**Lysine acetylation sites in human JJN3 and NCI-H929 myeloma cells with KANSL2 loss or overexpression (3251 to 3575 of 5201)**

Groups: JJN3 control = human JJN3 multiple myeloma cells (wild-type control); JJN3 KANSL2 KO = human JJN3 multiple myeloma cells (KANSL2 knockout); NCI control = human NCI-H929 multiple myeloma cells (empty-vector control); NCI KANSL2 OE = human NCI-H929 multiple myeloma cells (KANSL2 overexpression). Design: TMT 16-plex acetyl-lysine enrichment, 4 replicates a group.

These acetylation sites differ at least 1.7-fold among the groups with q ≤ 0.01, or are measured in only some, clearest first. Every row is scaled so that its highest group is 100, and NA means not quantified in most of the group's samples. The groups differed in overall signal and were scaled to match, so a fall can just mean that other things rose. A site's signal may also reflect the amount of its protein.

Gene name,Residue,Protein id,Protein,JJN3 control,JJN3 KANSL2 KO,NCI control,NCI KANSL2 OE
MKI67,K1248,P46013,Proliferation marker protein Ki-67,29,45,100,73
HADHA,K531,P40939,"Trifunctional enzyme subunit alpha, mitochondrial",50,50,100,84
PDHX,K460,O00330,"Pyruvate dehydrogenase protein X component, mitochondrial",54,51,100,90
HDLBP,K745,Q00341,Vigilin,54,52,92,100
YWHAZ,K157,P63104,14-3-3 protein zeta/delta,92,100,58,50
SEC23IP,K623,Q9Y6Y8,SEC23-interacting protein,100,83,44,49
RRP1B,K589,Q14684,Ribosomal RNA processing protein 1 homolog B,100,79,54,50
MTHFD1,K56,P11586,"C-1-tetrahydrofolate synthase, cytoplasmic",100,77,43,40
ARID4A,K1099,P29374,AT-rich interactive domain-containing protein 4A,100,96,48,46
RUVBL1,K274,Q9Y265,RuvB-like 1,58,48,92,100
USP48,K9,Q86UV5,Ubiquitin carboxyl-terminal hydrolase 48,100,95,49,49
PIP4K2A/PIP4K2B/PIP4K2C,K375,P48426,Phosphatidylinositol 5-phosphate 4-kinase type-2 alpha,100,71,53,52
ECPAS,K1233,Q5VYK3,Proteasome adapter and scaffold protein ECM29,55,46,100,95
CHMP2B,K120,Q9UQN3,Charged multivesicular body protein 2b,100,60,38,46
NUP50,K275,Q9UKX7,Nuclear pore complex protein Nup50,47,50,76,100
SEPTIN2,K190,Q15019,Septin-2,50,49,100,85
CORO1A,K449,P31146,Coronin-1A,85,100,53,48
HMG20B,K31,Q9P0W2,SWI/SNF-related matrix-associated actin-dependent regulator of chromatin subfamily E member 1-related,100,53,39,56
WDR1,K115,O75083,WD repeat-containing protein 1,53,47,100,93
FTSJ3,K14,Q8IY81,pre-rRNA 2'-O-ribose RNA methyltransferase FTSJ3,56,54,89,100
CCT4,K375,P50991,T-complex protein 1 subunit delta,95,100,49,57
GAPDH,K219,P04406,Glyceraldehyde-3-phosphate dehydrogenase,100,95,53,58
DDX1,K317,Q92499,ATP-dependent RNA helicase DDX1,54,46,89,100
PGK1,K6,P00558,Phosphoglycerate kinase 1,51,47,100,84
NSD3,K628,Q9BZ95,Histone-lysine N-methyltransferase NSD3,100,89,55,59
EP400,K2349,Q96L91,E1A-binding protein p400,91,100,44,34
GPATCH1,K30,Q9BRR8,G patch domain-containing protein 1,100,93,56,52
MDC1,K1402,Q14676,Mediator of DNA damage checkpoint protein 1,100,98,49,56
SMAD4,K37,Q13485,Mothers against decapentaplegic homolog,80,100,51,56
RANBP2,K3034,P49792,E3 SUMO-protein ligase RanBP2,38,46,100,100
HSP90B1,K319,P14625,Endoplasmin,44,44,100,85
BIRC5,K129,O15392,Baculoviral IAP repeat-containing protein 5,81,100,52,54
CAPG,K137,P40121,Macrophage-capping protein,96,100,46,45
RPL4,K327,P36578,Large ribosomal subunit protein uL4,37,39,90,100
WDR43,K391,Q15061,WD repeat-containing protein 43,55,57,94,100
NCOA3,K926,Q9Y6Q9,Nuclear receptor coactivator 3,70,100,44,50
CEP152,K1341,O94986,Centrosomal protein of 152 kDa,100,84,52,53
GPATCH8,K1085,Q9UKJ3,G patch domain-containing protein 8,93,100,49,53
RAD50,K745,Q92878,DNA repair protein RAD50,62,48,100,92
GNL3,K135,Q9BVP2,Guanine nucleotide-binding protein-like 3,54,49,85,100
DDX1,K204,Q92499,ATP-dependent RNA helicase DDX1,55,47,100,76
PTK2B,K564,Q14289,Protein-tyrosine kinase 2-beta,100,96,64,51
TSG101,K237,Q99816,Tumor susceptibility gene 101 protein,59,52,100,81
EEF2,K498,P13639,Elongation factor 2,45,41,100,93
JUNB,K240,P17275,Transcription factor JunB,49,76,92,100
CASP3,K11,P42574,Caspase-3,92,100,51,60
RPS3A,K195,P61247,Small ribosomal subunit protein eS1,59,54,93,100
RPL37,K36,P61927,Large ribosomal subunit protein eL37,53,52,96,100
BICRA,K1473,Q9NZM4,BRD4-interacting chromatin-remodeling complex-associated protein,100,74,47,45
H1-4,K168,P10412,Histone H1.4,100,89,56,44
MYH9,K1173,P35579,Myosin-9,91,100,57,54
PURA,K273,Q00577,Transcriptional activator protein Pur-alpha,100,88,49,42
PA2G4,K101,Q9UQ80,Proliferation-associated protein 2G4,46,46,99,100
RPS27A/UBA52,K11,P62979,Ubiquitin-ribosomal protein eS31 fusion protein,38,41,99,100
ERC1,K175,Q8IUD2,ELKS/Rab6-interacting/CAST family member 1,47,70,100,98
DYNC1H1,K4283,Q14204,Cytoplasmic dynein 1 heavy chain 1,95,100,59,55
C6orf203,K142,A0A0D9SEI0,Mitochondrial transcription rescue factor 1,54,55,94,100
PRPF38B,K521,Q5VTL8,Pre-mRNA-splicing factor 38B,89,100,41,31
CPT2,K85,P23786,"Carnitine O-palmitoyltransferase 2, mitochondrial",55,48,100,95
ANXA2,K227,P07355,Annexin A2,95,100,57,52
TMOD3,K172,Q9NYL9,Tropomodulin-3,88,100,53,56
RBM27,K799,Q9P2N5,RNA-binding protein 27,100,88,51,51
RPL11,K169,P62913,Large ribosomal subunit protein uL5,47,47,100,92
NCL,K79,P19338,Nucleolin,95,100,54,52
SPTBN1,K1249,Q01082,"Spectrin beta chain, non-erythrocytic 1",61,49,92,100
CORO1C,K337,Q9ULV4,Coronin-1C,43,28,100,100
RIDA,K60,P52758,2-iminobutanoate/2-iminopropanoate deaminase,94,100,58,52
PHRF1,K668,Q9P1Y6,PHD and RING finger domain-containing protein 1,100,100,51,53
TMLHE,K105,Q9NVH6,"Trimethyllysine dioxygenase, mitochondrial",62,49,100,73
RPS3A,K115,P61247,Small ribosomal subunit protein eS1,53,54,88,100
GLG1,K1048,Q92896,Golgi apparatus protein 1,100,79,36,49
SRRM2,K1020,Q9UQ35,Serine/arginine repetitive matrix protein 2,43,44,100,95
RELA,K310,Q04206,Transcription factor p65,88,100,51,60
EHD4/EHD3,K302,Q9H223,EH domain-containing protein 4,58,51,100,95
HP1BP3,K105,Q5SSJ5,Heterochromatin protein 1-binding protein 3,43,54,100,83
ACTL6A,K60,O96019,Actin-like protein 6A,72,100,58,50
P4HB,K271,P07237,Protein disulfide-isomerase,53,49,98,100
EP300,K291,Q09472,Histone acetyltransferase p300,70,100,52,54
EIF4A2,K147,Q14240,Eukaryotic initiation factor 4A-II,100,74,42,38
SET,K39,Q01105,Protein SET,84,100,49,45
RSL1D1,K380,O76021,Ribosomal L1 domain-containing protein 1,82,100,62,54
RBM25,K307,P49756,RNA-binding protein 25,85,100,55,45
CNDP2,K363,Q96KP4,Cytosolic non-specific dipeptidase,94,100,51,41
TRIR,K134,Q9BQ61,Telomerase RNA component interacting RNase,84,100,53,57
KHDRBS2,K156,Q5VWX1,"KH domain-containing, RNA-binding, signal transduction-associated protein 2",92,100,57,53
MYH10,K78,P35580,Myosin-10,92,100,52,54
TSEN34,K196,Q9BSV6,tRNA-splicing endonuclease subunit Sen34,100,87,43,50
NSD3,K554,Q9BZ95,Histone-lysine N-methyltransferase NSD3,100,86,56,50
HNRNPD,K153,Q14103,Heterogeneous nuclear ribonucleoprotein D0,46,52,100,90
PGD,K261,P52209,"6-phosphogluconate dehydrogenase, decarboxylating",100,92,44,45
LMNA,K470,P02545,Prelamin-A/C,49,49,100,79
ARID4A,K867,P29374,AT-rich interactive domain-containing protein 4A,88,100,67,51
TOR1AIP1,K334,Q5JTV8,Torsin-1A-interacting protein 1,50,34,95,100
LMNA,K486,P02545,Prelamin-A/C,52,64,100,95
RPL14,K177,P50914,Large ribosomal subunit protein eL14,60,100,46,53
PKM,K433,P14618,Pyruvate kinase PKM,100,93,56,50
DDX5,K40,P17844,Probable ATP-dependent RNA helicase DDX5,71,100,47,46
ACAD10,K427,Q6JQN1,Acyl-CoA dehydrogenase family member 10,90,100,49,53
CBX3,K103,Q13185,Chromobox protein homolog 3,100,89,53,48
EIF3I,K91,Q13347,Eukaryotic translation initiation factor 3 subunit I,74,100,53,56
SCP2,K479,P22307,Sterol carrier protein 2,87,100,56,50
RPL4,K120,P36578,Large ribosomal subunit protein uL4,100,98,41,29
RPL14,K137,P50914,Large ribosomal subunit protein eL14,50,50,90,100
HSPA8,K71,P11142,Heat shock cognate 71 kDa protein,61,53,98,100
RNPS1,K7,Q15287,RNA-binding protein with serine-rich domain 1,74,100,50,52
SPTAN1,K274,Q13813,"Spectrin alpha chain, non-erythrocytic 1",37,42,100,79
RPS8,K37,P62241,Small ribosomal subunit protein eS8,47,56,94,100
POLR2A,K212,P24928,DNA-directed RNA polymerase II subunit RPB1,50,42,100,96
DCAF4,K360,Q8WV16,DDB1- and CUL4-associated factor 4,60,100,43,53
P4HB,K200,P07237,Protein disulfide-isomerase,48,42,100,94
BAZ1B,K175,Q9UIG0,Tyrosine-protein kinase BAZ1B,46,47,100,98
ZFR,K509,Q96KR1,Zinc finger RNA-binding protein,76,100,55,55
SRP9,K64,P49458,Signal recognition particle 9 kDa protein,55,50,99,100
DYNC1H1,K794,Q14204,Cytoplasmic dynein 1 heavy chain 1,60,47,100,99
HDAC1,K412,Q13547,Histone deacetylase 1,100,82,43,47
THOC5,K590,Q13769,THO complex subunit 5,50,42,96,100
RTRAF,K98,Q9Y224,"RNA transcription, translation and transport factor protein",95,100,61,54
TUT1,K659,Q9H6E5,Speckle targeted PIP5K1A-regulated poly(A) polymerase,65,100,35,29
TKT,K144,P29401,Transketolase,40,42,90,100
GPATCH8,K621,Q9UKJ3,G patch domain-containing protein 8,87,100,53,55
ZNF622,K188,Q969S3,Cytoplasmic 60S subunit biogenesis factor ZNF622,64,100,53,58
BCKDK,K184,O14874,Branched-chain alpha-ketoacid dehydrogenase kinase,100,96,51,50
ACTR1A,K319,P61163,Alpha-centractin,65,55,100,95
EZR,K237,P15311,Ezrin,53,48,100,91
RAC2,K96,P15153,Ras-related C3 botulinum toxin substrate 2,59,47,100,96
RSF1,K1338,Q96T23,Remodeling and spacing factor 1,80,100,54,48
AKAP17A,K578,Q02040,A-kinase anchor protein 17A,55,40,94,100
UIMC1,K480,Q96RL1,BRCA1-A complex subunit RAP80,100,100,63,55
NKTR,K1210,P30414,NK-tumor recognition protein,100,98,45,52
XRCC1,K260,P18887,DNA repair protein XRCC1,100,96,61,51
NIPBL,K775,Q6KC79,Nipped-B-like protein,91,100,53,52
RPL18,K30,Q07020,60S ribosomal protein L18,51,33,67,100
IDH2,K275,P48735,"Isocitrate dehydrogenase [NADP], mitochondrial",50,48,100,87
JADE1,K609,Q6IE81,Protein Jade-1,100,99,46,55
LTN1,K80,O94822,E3 ubiquitin-protein ligase listerin,67,51,100,99
BZW2,K24,Q9Y6E2,Basic leucine zipper and W2 domain-containing protein 2,82,100,27,28
BRD8,K85,Q9H0E9,Bromodomain-containing protein 8,80,100,34,37
LBR,K5,Q14739,Delta(14)-sterol reductase LBR,50,61,95,100
RPS3,K62,P23396,Small ribosomal subunit protein uS3,54,51,95,100
RUVBL1,K182,Q9Y265,RuvB-like 1,52,50,97,100
PCK2,K88,Q16822,"Phosphoenolpyruvate carboxykinase [GTP], mitochondrial",54,55,100,95
PDHB,K354,P11177,"Pyruvate dehydrogenase E1 component subunit beta, mitochondrial",100,89,71,51
MX1,K435,P20591,Interferon-induced GTP-binding protein Mx1,47,51,88,100
RAD50,K948,Q92878,DNA repair protein RAD50,66,45,98,100
FLNA,K994,P21333,Filamin-A,79,100,57,54
SYNJ2,K661,O15056,phosphoinositide 5-phosphatase,87,100,43,47
MED10,K4,Q9BTT4,Mediator of RNA polymerase II transcription subunit 10,100,91,58,53
DDOST,K189,P39656,Dolichyl-diphosphooligosaccharide--protein glycosyltransferase 48 kDa subunit,44,46,100,91
RPL13A,K125,P40429,Large ribosomal subunit protein uL13,54,51,100,97
PRMT5,K490,O14744,Protein arginine N-methyltransferase 5,43,47,75,100
NCL,K627,P19338,Nucleolin,44,49,97,100
SKP2,K77,Q13309,S-phase kinase-associated protein 2,100,93,49,65
TMPO,K685,P42166,"Lamina-associated polypeptide 2, isoform alpha",56,55,98,100
STAT1,K200,P42224,Signal transducer and activator of transcription 1-alpha/beta,100,87,60,53
SMC1A,K420,Q14683,Structural maintenance of chromosomes protein 1A,48,53,76,100
RPL10,K101,P27635,Large ribosomal subunit protein uL16,64,45,100,95
MRPS23,K93,Q9Y3D9,Small ribosomal subunit protein mS23,86,100,50,43
STK17B,K324,O94768,Serine/threonine-protein kinase 17B,49,56,100,98
OTUD4,K343,Q01804,OTU domain-containing protein 4,78,100,53,56
IGF2R,K385,P11717,Cation-independent mannose-6-phosphate receptor,51,47,93,100
RUVBL2,K427,Q9Y230,RuvB-like 2,100,94,40,38
ADA,K312,P00813,Adenosine deaminase,42,67,71,100
CTR9,K471,Q6PD62,RNA polymerase-associated protein CTR9 homolog,55,48,82,100
LRPPRC,K428,P42704,"Leucine-rich PPR motif-containing protein, mitochondrial",54,56,94,100
TIMM44,K121,O43615,Mitochondrial import inner membrane translocase subunit TIM44,56,44,100,96
RPS15,K77,P62841,40S ribosomal protein S15,45,49,94,100
MYBBP1A,K125,Q9BQG0,Myb-binding protein 1A,61,50,88,100
PGAM1,K157,P18669,Phosphoglycerate mutase 1,50,43,100,82
EIF2S3,K421,P41091,Eukaryotic translation initiation factor 2 subunit 3,53,58,94,100
TUFM,K450,P49411,"Elongation factor Tu, mitochondrial",84,100,52,57
SF3B1,K1292,O75533,Splicing factor 3B subunit 1,46,44,90,100
CCDC82,K230,Q8N4S0,Coiled-coil domain-containing protein 82,100,78,50,79
SF3B1,K1025,O75533,Splicing factor 3B subunit 1,55,52,100,96
ZNF473,K235,Q8WTR7,Zinc finger protein 473,100,75,45,51
TRRAP,K2543,Q9Y4A5,Transformation/transcription domain-associated protein,84,100,53,50
NCL,K324,P19338,Nucleolin,51,71,100,96
IDH3G,K206,P51553,"Isocitrate dehydrogenase [NAD] subunit gamma, mitochondrial",81,100,51,48
CAST,K95,P20810,Calpastatin,100,69,50,50
ADA,K170,P00813,Adenosine deaminase,55,50,100,88
MTA2,K504,O94776,Metastasis-associated protein MTA2,100,98,56,60
NOLC1,K415,Q14978,Nucleolar and coiled-body phosphoprotein 1,69,100,52,53
EP300,K1006,Q09472,Histone acetyltransferase p300,100,68,53,49
CAST,K123,P20810,Calpastatin,86,100,53,49
NFKB1,K251,P19838,Nuclear factor NF-kappa-B p105 subunit,100,98,57,56
BOD1L1,K2910,Q8NFC6,Biorientation of chromosomes in cell division protein 1-like 1,100,69,55,50
MRPL32,K117,Q9BYC8,Large ribosomal subunit protein bL32m,67,41,89,100
MPHOSPH6,K127,Q99547,M-phase phosphoprotein 6,100,98,54,59
IMPDH2,K109,P12268,Inosine-5'-monophosphate dehydrogenase 2,100,93,40,42
ATP1B3,K259,P54709,Sodium/potassium-transporting ATPase subunit beta-3,34,39,100,93
NOP58,K210,Q9Y2X3,Nucleolar protein 58,62,51,96,100
SHMT2,K464,P34897,"Serine hydroxymethyltransferase, mitochondrial",84,100,52,56
ABCF2,K508,Q9UG63,ATP-binding cassette sub-family F member 2,100,68,48,63
HSPA4,K305,P34932,Heat shock 70 kDa protein 4,64,52,100,91
MTHFD1,K553,P11586,"C-1-tetrahydrofolate synthase, cytoplasmic",87,100,51,56
YARS1,K520,P54577,"Tyrosine--tRNA ligase, cytoplasmic",67,55,100,96
SSB,K276,P05455,Lupus La protein,52,55,100,100
NCL,K124,P19338,Nucleolin,74,100,53,55
H2BC26,K6,Q8N257,Histone H2B type 3-B,47,67,90,100
RPL9,K174,P32969,Large ribosomal subunit protein uL6,54,46,95,100
NEDD8-MDP1,K48,S4R3E9,Ubiquitin-like protein NEDD8,74,100,50,55
DPH5,K177,Q9H2P9,Diphthine methyl ester synthase,100,88,51,41
AFF4,K876,Q9UHB7,AF4/FMR2 family member 4,43,77,100,93
MGMT,K3,P16455,Methylated-DNA--protein-cysteine methyltransferase,41,NA,98,100
PURA,K266,Q00577,Transcriptional activator protein Pur-alpha,96,100,65,53
KMT2C,K2832,Q8NEZ4,Histone-lysine N-methyltransferase 2C,80,100,61,53
GANAB,K217,Q14697,Neutral alpha-glucosidase AB,63,44,100,81
ETFDH,K134,Q16134,"Electron transfer flavoprotein-ubiquinone oxidoreductase, mitochondrial",50,42,100,82
ZNF14,K529,P17017,Zinc finger protein 14,100,56,44,53
GLS,K396,O94925,"Glutaminase kidney isoform, mitochondrial",45,41,100,86
ACADVL,K372,P49748,"Very long-chain specific acyl-CoA dehydrogenase, mitochondrial",52,52,100,93
HDAC1,K444,Q13547,Histone deacetylase 1,100,77,33,41
TXNL1,K181,O43396,Thioredoxin-like protein 1,63,54,87,100
PPIG,K662,Q13427,Peptidyl-prolyl cis-trans isomerase G,100,73,48,44
YWHAZ,K27,P63104,14-3-3 protein zeta/delta,44,36,100,95
ESF1,K205,Q9H501,ESF1 homolog,100,99,55,50
HDAC2,K452,Q92769,Histone deacetylase 2,100,88,46,36
NCL,K109,P19338,Nucleolin,71,100,48,57
PHB2,K216,Q99623,Prohibitin-2,60,54,95,100
ZC3H18,K814,Q86VM9,Zinc finger CCCH domain-containing protein 18,100,90,46,47
C19orf53,K96,Q9UNZ5,Leydig cell tumor 10 kDa protein homolog,100,63,50,56
KRT18,K247,P05783,"Keratin, type I cytoskeletal 18",100,100,47,51
IMPDH2,K195,P12268,Inosine-5'-monophosphate dehydrogenase 2,80,100,52,49
SMC1A,K287,Q14683,Structural maintenance of chromosomes protein 1A,46,40,100,89
ZNF106,K461,Q9H2Y7,Zinc finger protein 106,100,92,57,54
NUP58,K589,Q9BVL2,Nucleoporin p58/p45,92,100,46,41
LIG3,K883,P49916,DNA ligase 3,84,100,56,51
LSS,K15,P48449,Lanosterol synthase,100,71,38,54
RPS7,K74,P62081,Small ribosomal subunit protein eS7,50,64,95,100
TRIM33,K861,Q9UPN9,E3 ubiquitin-protein ligase TRIM33,50,100,52,57
FAF2,K329,Q96CS3,FAS-associated factor 2,98,100,60,52
POLD3,K258,Q15054,DNA polymerase delta subunit 3,100,59,51,54
AHNAK,K807,Q09666,Neuroblast differentiation-associated protein AHNAK,59,100,45,41
CPT2,K189,P23786,"Carnitine O-palmitoyltransferase 2, mitochondrial",71,51,100,89
MRS2,K90,Q9HD23,"Magnesium transporter MRS2 homolog, mitochondrial",55,50,100,86
RPS27A,K104,P62979,Ubiquitin-ribosomal protein eS31 fusion protein,42,49,80,100
PRRC2A,K29,P48634,Protein PRRC2A,74,100,39,51
MATR3,K487,P43243,Matrin-3,62,46,98,100
TPX2,K158,Q9ULW0,Targeting protein for Xklp2,99,100,46,58
EIF5B,K1152,A0A087WUT6,Eukaryotic translation initiation factor 5B,55,47,100,100
ATP5F1B,K198,P06576,"ATP synthase F(1) complex subunit beta, mitochondrial",56,54,100,96
GLRX5,K151,Q86SX6,"Glutaredoxin-related protein 5, mitochondrial",61,56,98,100
ATAD3B,K427,Q5T9A4,ATPase family AAA domain-containing protein 3B,82,100,53,59
TCOF1,K231,Q13428,Treacle protein,74,100,48,48
TOP2A,K1373,P11388,DNA topoisomerase 2-alpha,100,88,58,54
NHERF1,K227,O14745,Na(+)/H(+) exchange regulatory cofactor NHE-RF1,39,48,100,78
SUMO3,K11,P55854,Small ubiquitin-related modifier 3,78,100,53,55
CCDC86,K212,Q9H6F5,Coiled-coil domain-containing protein 86,72,100,49,63
DBT,K82,P11182,"Lipoamide acyltransferase component of branched-chain alpha-keto acid dehydrogenase complex, mitochondrial",100,48,59,46
IGF2BP3,K26,O00425,Insulin-like growth factor 2 mRNA-binding protein 3,53,51,100,85
HSPA4,K568,P34932,Heat shock 70 kDa protein 4,54,65,96,100
DPY30,K40,Q9C005,Protein dpy-30 homolog,100,94,51,52
ACLY,K151,P53396,ATP-citrate synthase,100,99,56,49
MSL1,K77,Q68DK7,Male-specific lethal 1 homolog,100,86,44,42
SREBF1,K333,P36956,Sterol regulatory element-binding protein 1,37,100,41,49
CEBPG,K50,P53567,CCAAT/enhancer-binding protein gamma,48,56,100,89
CENPF,K1341,P49454,Centromere protein F,100,98,59,54
AFG3L2,K193,Q9Y4W6,Mitochondrial inner membrane m-AAA protease component AFG3L2,55,61,88,100
STK17B,K352,O94768,Serine/threonine-protein kinase 17B,51,49,94,100
AUH,K119,Q13825,"Methylglutaconyl-CoA hydratase, mitochondrial",46,44,100,81
CD44,K38,P16070,CD44 antigen,45,42,100,81
EIF3E,K383,P60228,Eukaryotic translation initiation factor 3 subunit E,44,48,97,100
USP1,K360,O94782,Ubiquitin carboxyl-terminal hydrolase 1,88,100,56,56
ATAD5,K1172,Q96QE3,ATPase family AAA domain-containing protein 5,100,100,57,55
TAP2,K612,Q03519,Antigen peptide transporter 2,61,33,100,79
WDR3,K748,Q9UNX4,WD repeat-containing protein 3,100,96,51,61
VAV1,K194,P15498,Proto-oncogene vav,54,63,97,100
ATAD5,K570,Q96QE3,ATPase family AAA domain-containing protein 5,100,92,53,63
VPS36,K205,Q86VN1,Vacuolar protein-sorting-associated protein 36,100,47,46,37
FEN1,K135,P39748,Flap endonuclease 1,54,40,100,87
SGF29,K99,Q96ES7,SAGA-associated factor 29,100,79,49,43
MRPS18C,K131,Q9Y3D5,Small ribosomal subunit protein bS18m,97,100,54,61
TCOF1,K308,Q13428,Treacle protein,84,100,57,49
RBM26,K510,Q5T8P6,RNA-binding protein 26,99,100,68,54
SMARCA5,K945,O60264,SWI/SNF-related matrix-associated actin-dependent regulator of chromatin subfamily A member 5,43,40,79,100
FLNA,K1399,P21333,Filamin-A,78,100,50,49
EMG1,K28,Q92979,Ribosomal RNA small subunit methyltransferase NEP1,100,96,52,58
MMUT,K212,P22033,"Methylmalonyl-CoA mutase, mitochondrial",100,68,55,51
PYCR2,K318,Q96C36,Pyrroline-5-carboxylate reductase 2,57,52,87,100
ASH1L,K1828,Q9NR48,Histone-lysine N-methyltransferase ASH1L,57,55,88,100
CENPU,K156,Q71F23,Centromere protein U,100,98,48,61
G3BP1/G3BP2,K413,Q13283,Ras GTPase-activating protein-binding protein 1,45,54,97,100
DNAJA3,K299,Q96EY1,"DnaJ homolog subfamily A member 3, mitochondrial",57,51,100,95
RAC1,K123,P63000,Ras-related C3 botulinum toxin substrate 1,95,100,62,39
SMARCA2,K1354,P51531,SWI/SNF-related matrix-associated actin-dependent regulator of chromatin subfamily A member 2,63,100,36,33
ALDH9A1,K352,P49189,4-trimethylaminobutyraldehyde dehydrogenase,72,100,54,46
SNX5,K337,Q9Y5X3,Sorting nexin-5,97,100,53,61
PARP2,K56,Q9UGN5,Poly(ADP-ribose) polymerase 2,59,49,84,100
INTS10,K672,Q9NVR2,Integrator complex subunit 10,100,89,62,56
CLTB,K181,P09497,Clathrin light chain B,45,35,100,75
LONP1,K714,P36776,"Lon protease homolog, mitochondrial",55,47,100,88
ENO1,K406,P06733,Alpha-enolase,55,43,100,95
C8orf59,K37,E5RGR5,Ribosomal biogenesis factor,73,100,54,68
PSMD7,K293,P51665,26S proteasome non-ATPase regulatory subunit 7,51,54,94,100
TPI1,K14,P60174,Triosephosphate isomerase,78,100,70,50
LARS2,K632,Q15031,"Leucine--tRNA ligase, mitochondrial",100,85,67,56
RPLP0,K106,P05388,Large ribosomal subunit protein uL10,46,46,100,89
MSL1,K389,Q68DK7,Male-specific lethal 1 homolog,90,100,55,50
TUBB4A/TUBB4B/TUBB2A/…,K252,P04350,Tubulin beta-4A chain,67,54,100,97
ERCC1,K243,P07992,DNA excision repair protein ERCC-1,100,72,57,51
FEN1,K375,P39748,Flap endonuclease 1,100,68,44,48
UBA1,K884,P22314,Ubiquitin-like modifier-activating enzyme 1,55,54,100,96
ALDH18A1,K569,P54886,Delta-1-pyrroline-5-carboxylate synthase,58,57,100,95
H2BC3,K6,P33778,Histone H2B type 1-B,74,100,50,56
MACROD1,K108,Q9BQ69,O-acetyl-ADP-ribose deacetylase MACROD1,96,100,54,55
IDH2,K272,P48735,"Isocitrate dehydrogenase [NADP], mitochondrial",50,44,100,57
NDC1,K430,Q9BTX1,Nucleoporin NDC1,100,58,45,50
NOLC1,K601,Q14978,Nucleolar and coiled-body phosphoprotein 1,75,100,51,52
CYB5B,K115,O43169,Cytochrome b5 type B,100,67,50,51
CARS2,K323,Q9HA77,"Probable cysteine--tRNA ligase, mitochondrial",100,90,54,57
DDX21,K18,Q9NR30,Nucleolar RNA helicase 2,100,97,54,60
ATP5F1A,K167,P25705,"ATP synthase F(1) complex subunit alpha, mitochondrial",40,49,100,93
VPS13C,K1985,Q709C8,Intermembrane lipid transfer protein VPS13C,100,97,60,56
HSP90B1,K161,P14625,Endoplasmin,52,45,100,87
AGPS,K116,O00116,"Alkyldihydroxyacetonephosphate synthase, peroxisomal",100,88,54,64
ATP6V1A,K139,P38606,V-type proton ATPase catalytic subunit A,88,100,60,46
GDI2,K293,P50395,Rab GDP dissociation inhibitor beta,55,62,94,100
NUP153,K384,P49790,Nuclear pore complex protein Nup153,92,100,51,54
ATP5PD,K78,O75947,"ATP synthase peripheral stalk subunit d, mitochondrial",54,52,100,91
NUP205,K66,Q92621,Nuclear pore complex protein Nup205,62,48,100,92
NOP16,K151,Q9Y3C1,Nucleolar protein 16,48,69,87,100
HADHA,K359,P40939,"Trifunctional enzyme subunit alpha, mitochondrial",53,54,100,81
BCAP31,K158,P51572,B-cell receptor-associated protein 31,51,44,100,98
ABCF1,K549,Q8NE71,ATP-binding cassette sub-family F member 1,53,36,94,100
RAE1,K302,P78406,mRNA export factor RAE1,62,47,100,84
MRPS23,K116,Q9Y3D9,Small ribosomal subunit protein mS23,99,100,52,52